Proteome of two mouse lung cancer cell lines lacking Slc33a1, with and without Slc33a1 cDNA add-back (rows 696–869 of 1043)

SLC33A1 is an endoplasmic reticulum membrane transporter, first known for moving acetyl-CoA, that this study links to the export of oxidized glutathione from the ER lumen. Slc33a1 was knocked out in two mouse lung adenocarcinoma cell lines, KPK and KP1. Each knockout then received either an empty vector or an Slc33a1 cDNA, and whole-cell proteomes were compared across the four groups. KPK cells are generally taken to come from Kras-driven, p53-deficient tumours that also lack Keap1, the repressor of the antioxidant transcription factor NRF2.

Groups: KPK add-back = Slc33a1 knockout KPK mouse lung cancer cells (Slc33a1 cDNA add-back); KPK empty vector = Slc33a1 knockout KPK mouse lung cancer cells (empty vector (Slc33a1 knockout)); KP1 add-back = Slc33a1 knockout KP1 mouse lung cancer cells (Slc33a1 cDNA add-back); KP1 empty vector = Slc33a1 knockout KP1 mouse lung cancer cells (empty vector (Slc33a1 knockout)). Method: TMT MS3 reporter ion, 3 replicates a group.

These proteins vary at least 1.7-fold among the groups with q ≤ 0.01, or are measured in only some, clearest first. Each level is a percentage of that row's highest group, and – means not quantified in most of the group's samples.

Piezo1: KPK add-back = 55, KPK empty vector = 61, KP1 add-back = 97, KP1 empty vector = 100; Pafah1b3: KPK add-back = 100, KPK empty vector = 86, KP1 add-back = 47, KP1 empty vector = 51; Ppp2r2a: KPK add-back = 100, KPK empty vector = 91, KP1 add-back = 52, KP1 empty vector = 45; Med13: KPK add-back = 68, KPK empty vector = 45, KP1 add-back = 100, KP1 empty vector = 83; Cpox: KPK add-back = 61, KPK empty vector = 100, KP1 add-back = 45, KP1 empty vector = 62; Gorasp1: KPK add-back = 53, KPK empty vector = 84, KP1 add-back = 82, KP1 empty vector = 100; Cstb: KPK add-back = 90, KPK empty vector = 100, KP1 add-back = 50, KP1 empty vector = 45; Sar1a: KPK add-back = 78, KPK empty vector = 100, KP1 add-back = 56, KP1 empty vector = 51; Efnb1: KPK add-back = 56, KPK empty vector = 58, KP1 add-back = 96, KP1 empty vector = 100; Rcn2: KPK add-back = 41, KPK empty vector = 48, KP1 add-back = 100, KP1 empty vector = 100; Nol9: KPK add-back = 75, KPK empty vector = 46, KP1 add-back = 100, KP1 empty vector = 87.
Ncam1: KPK add-back = 53, KPK empty vector = 47, KP1 add-back = 91, KP1 empty vector = 100; Arl2: KPK add-back = 96, KPK empty vector = 100, KP1 add-back = 45, KP1 empty vector = 46; G6pdx: KPK add-back = 100, KPK empty vector = 52, KP1 add-back = 56, KP1 empty vector = 57; Ranbp2: KPK add-back = 76, KPK empty vector = 51, KP1 add-back = 100, KP1 empty vector = 92; Ddx20: KPK add-back = 100, KPK empty vector = 86, KP1 add-back = 60, KP1 empty vector = 55; Txndc9: KPK add-back = 94, KPK empty vector = 100, KP1 add-back = 60, KP1 empty vector = 51; Cnnm3: KPK add-back = 50, KPK empty vector = 54, KP1 add-back = 100, KP1 empty vector = 86; Abcb6: KPK add-back = 100, KPK empty vector = 90, KP1 add-back = 48, KP1 empty vector = 48; Ints3: KPK add-back = 93, KPK empty vector = 58, KP1 add-back = 87, KP1 empty vector = 100; Arhgap18: KPK add-back = 100, KPK empty vector = 85, KP1 add-back = 50, KP1 empty vector = 55; Nol4l: KPK add-back = 100, KPK empty vector = 60, KP1 add-back = 57, KP1 empty vector = 60.
Dpp7: KPK add-back = 97, KPK empty vector = 45, KP1 add-back = 100, KP1 empty vector = 59; Vps28: KPK add-back = 97, KPK empty vector = 100, KP1 add-back = 70, KP1 empty vector = 53; Myl12b: KPK add-back = 100, KPK empty vector = 88, KP1 add-back = 69, KP1 empty vector = 54; Stx18: KPK add-back = 53, KPK empty vector = 77, KP1 add-back = 85, KP1 empty vector = 100; Las1l: KPK add-back = 74, KPK empty vector = 52, KP1 add-back = 100, KP1 empty vector = 97; Atp1b1: KPK add-back = 48, KPK empty vector = 61, KP1 add-back = 66, KP1 empty vector = 100; Gbf1: KPK add-back = 89, KPK empty vector = 100, KP1 add-back = 56, KP1 empty vector = 70; Hnrnpa3: KPK add-back = 51, KPK empty vector = 50, KP1 add-back = 100, KP1 empty vector = 96; Prkar2b: KPK add-back = 61, KPK empty vector = 47, KP1 add-back = 100, KP1 empty vector = 81; Arih1: KPK add-back = 96, KPK empty vector = 100, KP1 add-back = 66, KP1 empty vector = 55; Kirrel1: KPK add-back = 46, KPK empty vector = 49, KP1 add-back = 86, KP1 empty vector = 100.
Pgls: KPK add-back = 100, KPK empty vector = 97, KP1 add-back = 47, KP1 empty vector = 57; Zdhhc6: KPK add-back = 56, KPK empty vector = 51, KP1 add-back = 86, KP1 empty vector = 100; Slc44a2: KPK add-back = 42, KPK empty vector = 51, KP1 add-back = 84, KP1 empty vector = 100; Srsf4: KPK add-back = 56, KPK empty vector = 44, KP1 add-back = 100, KP1 empty vector = 65; Praf2: KPK add-back = 57, KPK empty vector = 49, KP1 add-back = 99, KP1 empty vector = 100; Dlgap5: KPK add-back = 100, KPK empty vector = 86, KP1 add-back = 70, KP1 empty vector = 43; Igfbp4: KPK add-back = 50, KPK empty vector = 55, KP1 add-back = 80, KP1 empty vector = 100; Ep400: KPK add-back = 61, KPK empty vector = 52, KP1 add-back = 100, KP1 empty vector = 91; Erbin: KPK add-back = 49, KPK empty vector = 54, KP1 add-back = 100, KP1 empty vector = 96; Rnh1: KPK add-back = 100, KPK empty vector = 99, KP1 add-back = 58, KP1 empty vector = 56; Flot2: KPK add-back = 63, KPK empty vector = 57, KP1 add-back = 94, KP1 empty vector = 100.
Nenf: KPK add-back = 40, KPK empty vector = 56, KP1 add-back = 79, KP1 empty vector = 100; Podxl: KPK add-back = 82, KPK empty vector = 100, KP1 add-back = 51, KP1 empty vector = 60; Ccdc124: KPK add-back = 82, KPK empty vector = 100, KP1 add-back = 54, KP1 empty vector = 48; Ca5b: KPK add-back = 100, KPK empty vector = 55, KP1 add-back = 68, KP1 empty vector = 73; Eef1a1: KPK add-back = 98, KPK empty vector = 100, KP1 add-back = 58, KP1 empty vector = 56; Ndufv3: KPK add-back = 49, KPK empty vector = 54, KP1 add-back = 79, KP1 empty vector = 100; Cadm1: KPK add-back = 62, KPK empty vector = 47, KP1 add-back = 97, KP1 empty vector = 100; Tmx4: KPK add-back = 46, KPK empty vector = 51, KP1 add-back = 79, KP1 empty vector = 100; Rap1gds1: KPK add-back = 91, KPK empty vector = 100, KP1 add-back = 49, KP1 empty vector = 41; Ppat: KPK add-back = 91, KPK empty vector = 100, KP1 add-back = 59, KP1 empty vector = 55; Ints14: KPK add-back = 75, KPK empty vector = 55, KP1 add-back = 100, KP1 empty vector = 86.
Pa2g4: KPK add-back = 100, KPK empty vector = 96, KP1 add-back = 54, KP1 empty vector = 53; Abhd11: KPK add-back = 47, KPK empty vector = 63, KP1 add-back = 97, KP1 empty vector = 100; Apeh: KPK add-back = 96, KPK empty vector = 100, KP1 add-back = 52, KP1 empty vector = 51; Trmt112: KPK add-back = 98, KPK empty vector = 100, KP1 add-back = 55, KP1 empty vector = 61; Cnn2: KPK add-back = 57, KPK empty vector = 100, KP1 add-back = 54, KP1 empty vector = 51; Pold1: KPK add-back = 100, KPK empty vector = 73, KP1 add-back = 72, KP1 empty vector = 56; Tmed1: KPK add-back = 61, KPK empty vector = 49, KP1 add-back = 100, KP1 empty vector = 96; Ciao1: KPK add-back = 95, KPK empty vector = 100, KP1 add-back = 59, KP1 empty vector = 50; Scyl1: KPK add-back = 86, KPK empty vector = 100, KP1 add-back = 52, KP1 empty vector = 52; Laptm4a: KPK add-back = 54, KPK empty vector = 60, KP1 add-back = 78, KP1 empty vector = 100; Cd63: KPK add-back = 43, KPK empty vector = 63, KP1 add-back = 87, KP1 empty vector = 100.
Rwdd1: KPK add-back = 95, KPK empty vector = 100, KP1 add-back = 45, KP1 empty vector = 40; Cpne1: KPK add-back = 90, KPK empty vector = 100, KP1 add-back = 62, KP1 empty vector = 51; Clip1: KPK add-back = 83, KPK empty vector = 100, KP1 add-back = 55, KP1 empty vector = 53; Gk: KPK add-back = 100, KPK empty vector = 98, KP1 add-back = 66, KP1 empty vector = 56; Hells: KPK add-back = 100, KPK empty vector = 82, KP1 add-back = 63, KP1 empty vector = 53; Akt1: KPK add-back = 85, KPK empty vector = 100, KP1 add-back = 54, KP1 empty vector = 49; Pfdn2: KPK add-back = 94, KPK empty vector = 100, KP1 add-back = 60, KP1 empty vector = 53; Nup107: KPK add-back = 80, KPK empty vector = 54, KP1 add-back = 100, KP1 empty vector = 92; Echdc2: KPK add-back = 59, KPK empty vector = 46, KP1 add-back = 88, KP1 empty vector = 100; Thbs3: KPK add-back = 57, KPK empty vector = 48, KP1 add-back = 92, KP1 empty vector = 100; Rbm25: KPK add-back = 67, KPK empty vector = 50, KP1 add-back = 100, KP1 empty vector = 80.
Galnt7: KPK add-back = 64, KPK empty vector = 51, KP1 add-back = 95, KP1 empty vector = 100; Haus1: KPK add-back = 100, KPK empty vector = 71, KP1 add-back = 54, KP1 empty vector = 52; Sephs1: KPK add-back = 100, KPK empty vector = 86, KP1 add-back = 55, KP1 empty vector = 55; Rab3d: KPK add-back = 72, KPK empty vector = 100, KP1 add-back = 40, KP1 empty vector = 46; Rab22a: KPK add-back = 51, KPK empty vector = 52, KP1 add-back = 92, KP1 empty vector = 100; Sbno1: KPK add-back = 100, KPK empty vector = 73, KP1 add-back = 59, KP1 empty vector = 53; Degs1: KPK add-back = 58, KPK empty vector = 60, KP1 add-back = 86, KP1 empty vector = 100; Xpo5: KPK add-back = 100, KPK empty vector = 99, KP1 add-back = 56, KP1 empty vector = 58; Arhgdia: KPK add-back = 100, KPK empty vector = 95, KP1 add-back = 46, KP1 empty vector = 50; Echdc1: KPK add-back = 94, KPK empty vector = 100, KP1 add-back = 68, KP1 empty vector = 56; Gnai3: KPK add-back = 56, KPK empty vector = 58, KP1 add-back = 90, KP1 empty vector = 100.
Spag9: KPK add-back = 93, KPK empty vector = 100, KP1 add-back = 62, KP1 empty vector = 54; Ipo4: KPK add-back = 100, KPK empty vector = 69, KP1 add-back = 50, KP1 empty vector = 57; Ranbp1: KPK add-back = 100, KPK empty vector = 97, KP1 add-back = 51, KP1 empty vector = 52; Gnb1: KPK add-back = 59, KPK empty vector = 57, KP1 add-back = 96, KP1 empty vector = 100; Grwd1: KPK add-back = 100, KPK empty vector = 96, KP1 add-back = 60, KP1 empty vector = 51; Ubtd2: KPK add-back = 49, KPK empty vector = 55, KP1 add-back = 99, KP1 empty vector = 100; Ube2b: KPK add-back = 100, KPK empty vector = 87, KP1 add-back = 60, KP1 empty vector = 51; Thnsl1: KPK add-back = 50, KPK empty vector = 52, KP1 add-back = 89, KP1 empty vector = 100; Ltbp1: KPK add-back = 54, KPK empty vector = 100, KP1 add-back = 80, KP1 empty vector = 95; Cdk6: KPK add-back = 100, KPK empty vector = 68, KP1 add-back = 55, KP1 empty vector = 50; Arid4a: KPK add-back = 51, KPK empty vector = 49, KP1 add-back = 100, KP1 empty vector = 70.
Zfand5: KPK add-back = 100, KPK empty vector = 74, KP1 add-back = 67, KP1 empty vector = 49; Mgrn1: KPK add-back = 70, KPK empty vector = 52, KP1 add-back = 97, KP1 empty vector = 100; Aldh6a1: KPK add-back = 63, KPK empty vector = 100, KP1 add-back = 52, KP1 empty vector = 75; Sdhb: KPK add-back = 68, KPK empty vector = 57, KP1 add-back = 100, KP1 empty vector = 98; H6pd: KPK add-back = 57, KPK empty vector = 45, KP1 add-back = 93, KP1 empty vector = 100; Zgpat: KPK add-back = 55, KPK empty vector = 53, KP1 add-back = 100, KP1 empty vector = 100; Tfg: KPK add-back = 79, KPK empty vector = 100, KP1 add-back = 54, KP1 empty vector = 46; Ola1: KPK add-back = 92, KPK empty vector = 100, KP1 add-back = 52, KP1 empty vector = 57; Fkbp10: KPK add-back = 55, KPK empty vector = 48, KP1 add-back = 100, KP1 empty vector = 87; Dcaf8: KPK add-back = 80, KPK empty vector = 100, KP1 add-back = 47, KP1 empty vector = 64; Polr2g: KPK add-back = 100, KPK empty vector = 64, KP1 add-back = 58, KP1 empty vector = 53.
Igfbp3: KPK add-back = 51, KPK empty vector = 100, KP1 add-back = 60, KP1 empty vector = 87; Bri3bp: KPK add-back = 62, KPK empty vector = 53, KP1 add-back = 100, KP1 empty vector = 88; Phax: KPK add-back = 100, KPK empty vector = 100, KP1 add-back = 66, KP1 empty vector = 56; Rbm19: KPK add-back = 55, KPK empty vector = 49, KP1 add-back = 100, KP1 empty vector = 92; Cfdp1: KPK add-back = 93, KPK empty vector = 100, KP1 add-back = 49, KP1 empty vector = 45; Atf2: KPK add-back = 53, KPK empty vector = 71, KP1 add-back = 98, KP1 empty vector = 100; Pomgnt1: KPK add-back = 60, KPK empty vector = 43, KP1 add-back = 100, KP1 empty vector = 83; Gtf3c1: KPK add-back = 58, KPK empty vector = 53, KP1 add-back = 100, KP1 empty vector = 88; Ppp1r7: KPK add-back = 98, KPK empty vector = 100, KP1 add-back = 48, KP1 empty vector = 56; Chtop: KPK add-back = 48, KPK empty vector = 44, KP1 add-back = 100, KP1 empty vector = 76; Sec23b: KPK add-back = 80, KPK empty vector = 100, KP1 add-back = 55, KP1 empty vector = 50.
Ensa: KPK add-back = 100, KPK empty vector = 97, KP1 add-back = 49, KP1 empty vector = 48; Rcor3: KPK add-back = 43, KPK empty vector = 73, KP1 add-back = 82, KP1 empty vector = 100; Chmp6: KPK add-back = 62, KPK empty vector = 55, KP1 add-back = 86, KP1 empty vector = 100; Dctn2: KPK add-back = 94, KPK empty vector = 100, KP1 add-back = 53, KP1 empty vector = 54; Ltn1: KPK add-back = 100, KPK empty vector = 92, KP1 add-back = 52, KP1 empty vector = 60; Dhx40: KPK add-back = 92, KPK empty vector = 100, KP1 add-back = 59, KP1 empty vector = 47; Ciapin1: KPK add-back = 100, KPK empty vector = 100, KP1 add-back = 49, KP1 empty vector = 49; Slc29a1: KPK add-back = 82, KPK empty vector = 55, KP1 add-back = 92, KP1 empty vector = 100; Manf: KPK add-back = 50, KPK empty vector = 98, KP1 add-back = 74, KP1 empty vector = 100; Rnf2: KPK add-back = 48, KPK empty vector = 48, KP1 add-back = 100, KP1 empty vector = 80; Cask: KPK add-back = 60, KPK empty vector = 53, KP1 add-back = 100, KP1 empty vector = 87.
Sil1: KPK add-back = 57, KPK empty vector = 94, KP1 add-back = 73, KP1 empty vector = 100; Lrrc8a: KPK add-back = 50, KPK empty vector = 54, KP1 add-back = 100, KP1 empty vector = 96; Hyou1: KPK add-back = 55, KPK empty vector = 97, KP1 add-back = 69, KP1 empty vector = 100; Ppp5c: KPK add-back = 97, KPK empty vector = 100, KP1 add-back = 51, KP1 empty vector = 50; Dhx9: KPK add-back = 55, KPK empty vector = 43, KP1 add-back = 100, KP1 empty vector = 76; Med24: KPK add-back = 76, KPK empty vector = 51, KP1 add-back = 100, KP1 empty vector = 97; Hp1bp3: KPK add-back = 68, KPK empty vector = 52, KP1 add-back = 100, KP1 empty vector = 92; Tram1: KPK add-back = 53, KPK empty vector = 79, KP1 add-back = 84, KP1 empty vector = 100; Ppm1l: KPK add-back = 50, KPK empty vector = 100, KP1 add-back = 51, KP1 empty vector = 59; Rasa1: KPK add-back = 100, KPK empty vector = 75, KP1 add-back = 66, KP1 empty vector = 55; H1f10: KPK add-back = 49, KPK empty vector = 50, KP1 add-back = 97, KP1 empty vector = 100.
Hmgn2: KPK add-back = 44, KPK empty vector = 64, KP1 add-back = 81, KP1 empty vector = 100; Ubfd1: KPK add-back = 100, KPK empty vector = 98, KP1 add-back = 48, KP1 empty vector = 51; Pak2: KPK add-back = 93, KPK empty vector = 100, KP1 add-back = 54, KP1 empty vector = 50; Rbm5: KPK add-back = 58, KPK empty vector = 47, KP1 add-back = 100, KP1 empty vector = 78; Gtf3c3: KPK add-back = 61, KPK empty vector = 53, KP1 add-back = 100, KP1 empty vector = 93; Slc7a5: KPK add-back = 53, KPK empty vector = 100, KP1 add-back = 48, KP1 empty vector = 65; Llgl1: KPK add-back = 54, KPK empty vector = 61, KP1 add-back = 96, KP1 empty vector = 100; Tomm34: KPK add-back = 100, KPK empty vector = 96, KP1 add-back = 52, KP1 empty vector = 50; RO60: KPK add-back = 83, KPK empty vector = 100, KP1 add-back = 56, KP1 empty vector = 59; Acaca: KPK add-back = 100, KPK empty vector = 83, KP1 add-back = 61, KP1 empty vector = 56; H3-5: KPK add-back = 70, KPK empty vector = 100, KP1 add-back = 56, KP1 empty vector = 43.
Rbpj: KPK add-back = 55, KPK empty vector = 50, KP1 add-back = 100, KP1 empty vector = 92; Anapc5: KPK add-back = 73, KPK empty vector = 56, KP1 add-back = 100, KP1 empty vector = 90; Clns1a: KPK add-back = 100, KPK empty vector = 85, KP1 add-back = 44, KP1 empty vector = 60; Cap1: KPK add-back = 100, KPK empty vector = 77, KP1 add-back = 52, KP1 empty vector = 51; Adgrl2: KPK add-back = 76, KPK empty vector = 53, KP1 add-back = 74, KP1 empty vector = 100; Mt1: KPK add-back = 100, KPK empty vector = 46, KP1 add-back = 45, KP1 empty vector = 68; Myh9: KPK add-back = 100, KPK empty vector = 84, KP1 add-back = 48, KP1 empty vector = 44; Lamp1: KPK add-back = 61, KPK empty vector = 47, KP1 add-back = 100, KP1 empty vector = 73; Klhdc4: KPK add-back = 100, KPK empty vector = 92, KP1 add-back = 52, KP1 empty vector = 58; Bphl: KPK add-back = 57, KPK empty vector = 62, KP1 add-back = 90, KP1 empty vector = 100; Elob: KPK add-back = 100, KPK empty vector = 95, KP1 add-back = 58, KP1 empty vector = 63.
Lamp2: KPK add-back = 50, KPK empty vector = 67, KP1 add-back = 74, KP1 empty vector = 100; Gipc1: KPK add-back = 56, KPK empty vector = 69, KP1 add-back = 93, KP1 empty vector = 100; Gemin4: KPK add-back = 100, KPK empty vector = 84, KP1 add-back = 54, KP1 empty vector = 56; Cab39: KPK add-back = 100, KPK empty vector = 96, KP1 add-back = 53, KP1 empty vector = 57; Set: KPK add-back = 100, KPK empty vector = 88, KP1 add-back = 52, KP1 empty vector = 48; Alg2: KPK add-back = 54, KPK empty vector = 87, KP1 add-back = 75, KP1 empty vector = 100; Hectd1: KPK add-back = 100, KPK empty vector = 98, KP1 add-back = 57, KP1 empty vector = 58; L2hgdh: KPK add-back = 56, KPK empty vector = 100, KP1 add-back = 66, KP1 empty vector = 79; Nf1: KPK add-back = 65, KPK empty vector = 56, KP1 add-back = 95, KP1 empty vector = 100.